GC-TOF metabolite profiles of seventeen commercial white wines (Vitis vinifera)

Seventeen commercial white wines from California, Oregon, New York and south-eastern Australia were analysed by gas chromatography time-of-flight mass spectrometry after chemical derivatization. The wines cover Chardonnay, Viognier, Pinot gris, Riesling and Sauvignon Blanc (including a Fumé Blanc), plus a proprietary white blend, from the 2001 to 2004 vintages. They were chosen to study the chemical basis of mouthfeel. A wine's small molecules come from the grape, from yeast and bacterial fermentation, and from winemaking practice, so differences reflect variety, site, vintage and cellar handling together.

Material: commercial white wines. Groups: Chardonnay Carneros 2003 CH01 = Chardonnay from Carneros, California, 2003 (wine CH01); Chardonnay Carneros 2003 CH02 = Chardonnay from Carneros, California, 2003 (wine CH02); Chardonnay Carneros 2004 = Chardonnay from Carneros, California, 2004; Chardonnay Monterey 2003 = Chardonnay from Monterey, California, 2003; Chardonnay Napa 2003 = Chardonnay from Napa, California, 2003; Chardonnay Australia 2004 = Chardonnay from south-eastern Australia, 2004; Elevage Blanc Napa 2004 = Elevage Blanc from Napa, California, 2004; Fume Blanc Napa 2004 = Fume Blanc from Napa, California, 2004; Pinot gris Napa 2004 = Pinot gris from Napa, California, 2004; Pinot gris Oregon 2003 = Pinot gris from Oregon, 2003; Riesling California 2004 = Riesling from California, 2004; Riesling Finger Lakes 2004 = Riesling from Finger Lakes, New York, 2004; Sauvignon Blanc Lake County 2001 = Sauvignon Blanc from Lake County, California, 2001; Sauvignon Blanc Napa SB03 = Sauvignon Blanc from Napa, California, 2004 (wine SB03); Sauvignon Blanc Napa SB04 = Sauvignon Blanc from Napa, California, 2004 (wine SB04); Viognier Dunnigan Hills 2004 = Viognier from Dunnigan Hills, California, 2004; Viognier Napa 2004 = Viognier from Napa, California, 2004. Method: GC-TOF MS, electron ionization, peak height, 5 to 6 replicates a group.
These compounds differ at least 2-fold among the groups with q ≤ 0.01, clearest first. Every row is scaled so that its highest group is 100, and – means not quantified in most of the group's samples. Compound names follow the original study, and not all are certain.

compound	Chardonnay Carneros 2003 CH01	Chardonnay Carneros 2003 CH02	Chardonnay Carneros 2004	Chardonnay Monterey 2003	Chardonnay Napa 2003	Chardonnay Australia 2004	Elevage Blanc Napa 2004	Fume Blanc Napa 2004	Pinot gris Napa 2004	Pinot gris Oregon 2003	Riesling California 2004	Riesling Finger Lakes 2004	Sauvignon Blanc Lake County 2001	Sauvignon Blanc Napa SB03	Sauvignon Blanc Napa SB04	Viognier Dunnigan Hills 2004	Viognier Napa 2004
Trehalose	2	2	19	1	2	7	27	29	5	12	3	8	30	61	100	9	6
Malic acid	25	14	9	67	4	55	2	2	75	83	6	35	51	100	93	73	75
Cellobiose	13	18	34	3	15	16	100	91	27	19	16	15	18	33	73	5	4
Inulobiose	3	3	4	3	6	72	4	4	4	5	9	3	5	4	4	100	24
Ornithine	30	59	9	69	7	53	5	4	100	20	48	32	40	71	10	89	59
Citric acid	42	40	14	55	19	56	4	4	69	57	23	18	76	100	85	88	80
Gluconic acid	56	100	10	38	8	62	11	14	21	38	35	82	38	57	6	72	17
Quinic acid	17	15	18	18	43	13	21	15	25	100	20	15	23	38	56	39	6
Lactic acid	75	80	67	9	91	14	74	94	20	6	67	100	15	12	10	13	11
Putrescine	31	47	26	30	21	29	44	48	33	31	37	8	100	63	67	73	37
Indole-3-lactic acid	26	33	40	100	37	19	23	30	35	93	44	61	28	28	43	9	19
GABA	34	54	11	68	44	39	9	9	76	33	40	21	42	100	70	74	71
beta-Alanine	63	85	71	100	72	48	17	17	45	26	26	10	47	51	54	57	30
2-Oxoglutaric acid	23	19	24	29	16	18	100	77	16	23	11	12	42	25	23	32	19
Fructose	42	22	70	11	19	64	29	23	44	100	67	74	68	27	21	19	36
3,6-Anhydrogalactose	26	20	37	11	22	63	48	40	37	53	100	70	67	33	32	47	21
Sophorose	19	27	28	12	22	22	78	79	43	37	33	17	43	69	100	63	36
Mannitol	29	40	63	20	100	21	29	37	14	13	61	25	17	15	45	31	11
Dehydroascorbic acid	23	24	34	21	23	15	100	66	35	46	13	12	37	31	32	27	27
Shikimic acid	50	51	43	64	57	34	22	25	17	17	41	100	31	63	70	13	20
Proline	92	94	92	100	70	65	33	29	48	30	38	13	44	43	40	73	62
Threitol	27	31	30	26	27	30	57	53	31	25	35	13	57	68	81	100	70
Threonic acid	26	24	21	21	27	25	49	49	39	31	24	14	43	100	43	73	34
Arabinose	28	23	15	20	22	49	18	14	60	37	20	52	62	100	25	47	48
Pyroglutamic acid	31	36	16	100	31	53	14	14	44	26	40	48	28	45	41	26	40
2-Isopropylmalic acid	35	38	28	52	27	26	100	91	41	40	19	14	76	39	33	56	52
Xylitol	33	42	26	47	35	55	56	60	56	46	58	16	96	62	62	100	53
2-Hydroxyglutaric acid	36	38	43	37	25	22	82	77	38	56	18	16	62	68	100	65	54
Alanine	54	71	29	100	39	65	32	32	72	36	74	52	29	83	45	39	16
Sorbitol	40	34	44	31	32	50	37	49	38	32	50	17	63	63	50	100	40
Lysine	60	100	49	58	81	41	63	63	47	58	39	33	42	18	61	52	32
Erythritol	59	58	83	42	39	42	62	66	38	39	43	18	37	65	100	98	50
Isothreonic acid	37	35	34	30	30	37	33	33	30	19	28	18	30	50	36	100	69
Ribonic acid	45	58	31	36	50	48	53	55	41	18	31	32	50	86	43	100	77
Threonine	75	100	49	85	77	76	60	47	64	49	58	49	39	28	51	55	19
Isoleucine	64	100	45	50	94	36	70	63	36	51	39	41	42	20	46	58	29
Serine	68	87	42	100	59	79	42	37	41	45	64	48	34	33	39	43	20
Tyrosine	59	83	43	100	88	69	52	50	63	56	21	59	53	67	72	74	42
Galactose	5	5	12	3	3	8	3	3	9	100	43	80	9	8	6	6	16
Succinic acid	42	42	56	36	36	33	100	97	46	42	25	23	51	38	48	48	58
Methionine	61	100	50	53	80	40	66	63	41	53	34	35	44	24	58	60	36
Leucine	63	100	51	57	92	41	75	68	48	56	37	37	46	25	68	60	36
Urea	19	34	13	31	13	18	19	23	27	19	25	15	41	37	33	100	22
Galacturonic acid	40	42	29	31	36	63	25	27	55	42	64	82	60	100	36	30	38
Maleic acid	85	88	89	100	66	29	31	32	27	28	38	15	32	33	50	39	30
Benzoic acid	17	22	23	17	25	18	52	54	100	33	34	33	33	57	40	43	24
myo-Inositol	33	34	34	30	38	35	53	69	68	49	55	48	71	83	82	100	69
Citramalic acid	44	50	75	31	65	38	54	50	62	42	92	32	36	100	79	65	45
Isocitric acid	48	56	32	51	44	56	58	51	72	66	50	48	89	100	91	99	58
Valine	70	100	49	75	94	57	67	61	58	66	65	68	54	50	71	62	32
Aspartic acid	52	84	33	100	58	62	48	42	53	57	46	65	43	36	57	48	45
Phenylalanine	63	100	47	58	84	43	66	61	48	58	44	55	45	36	73	53	33
Pipecolic acid	80	77	38	55	47	61	70	70	41	34	93	36	100	79	43	84	59
Glucose	25	7	32	23	27	86	22	24	40	85	52	43	100	21	22	28	56
Glutamic acid	59	81	36	89	58	78	40	40	68	62	80	79	36	100	70	51	37
Caffeic acid	24	22	43	45	52	47	28	30	100	71	65	73	24	31	37	23	17
Arabitol	77	93	55	67	53	98	61	56	44	45	58	30	37	45	30	100	32
Melibiose	16	16	7	8	27	14	22	28	30	13	17	24	18	39	11	100	21
Tartaric acid	38	49	37	38	53	34	76	81	74	61	64	46	72	73	100	53	53
N-Acetylmannosamine	64	69	63	64	78	50	57	68	100	97	43	52	56	76	94	63	75
1,2-Anhydro-myo-inositol	37	42	32	32	34	46	32	35	39	42	55	100	58	45	41	73	38
Glycine	59	93	44	78	76	56	49	46	61	56	54	53	54	67	100	76	55
N-Acetylhexosamine	46	57	45	38	46	40	40	50	55	35	37	26	46	53	41	100	52
Xylose	100	99	78	47	95	92	64	49	68	72	86	56	62	60	65	80	67
Stearic acid	39	29	41	34	49	42	95	100	87	84	56	36	75	60	88	46	48
Palmitic acid	38	32	42	38	49	40	82	80	84	81	60	38	75	60	100	52	42
Glycerol 3-phosphate	30	47	32	59	23	31	100	73	37	30	45	46	45	84	38	95	43
Isogalactinol	35	45	42	35	63	37	51	48	56	39	37	29	78	33	81	100	55
Homoserine	63	75	47	100	99	64	85	75	74	73	62	48	62	86	95	75	77
Glyceric acid	44	54	31	39	30	42	65	58	52	50	37	47	86	76	60	100	66
Pelargonic acid	23	21	35	20	38	34	49	85	54	40	100	45	51	45	67	42	47
Lyxitol	57	69	60	48	42	42	87	84	61	60	74	38	44	79	58	100	40
Glucuronic acid	47	50	41	39	40	75	32	24	42	63	87	42	27	77	100	24	16
Butyl stearate	36	14	37	27	100	45	13	43	22	51	85	12	92	14	82	38	73
Oleic acid	52	28	33	37	79	45	68	78	61	72	84	34	56	26	100	39	39
Glycerol	46	35	57	46	61	43	89	100	87	66	48	49	63	80	76	48	52
Galactonic acid	54	68	41	46	42	100	37	41	60	50	49	38	48	79	36	77	44
2-Ketoisocaproic acid	49	57	39	54	51	46	100	90	93	75	70	63	67	65	78	66	72
Octadecanol	49	48	34	45	42	35	78	53	59	100	40	26	64	76	60	43	41

Malic and lactic acid run in opposite directions: wines high in lactic acid, such as the two 2003 Carneros Chardonnays, the Fumé Blanc and the Elevage Blanc, have little malic acid, while the Sauvignon Blancs, Viogniers, Pinot gris and the Monterey Chardonnay keep malic acid with little lactic acid. This is the signature of malolactic fermentation, in which bacteria convert malic to lactic acid and which winemakers use selectively. Sugar and disaccharide names from GC spectra, such as inulobiose or sophorose, are tentative, because isomeric sugars give very similar spectra. Each group is one commercial wine, so its five or six replicates are repeat analyses of that wine rather than independent wines.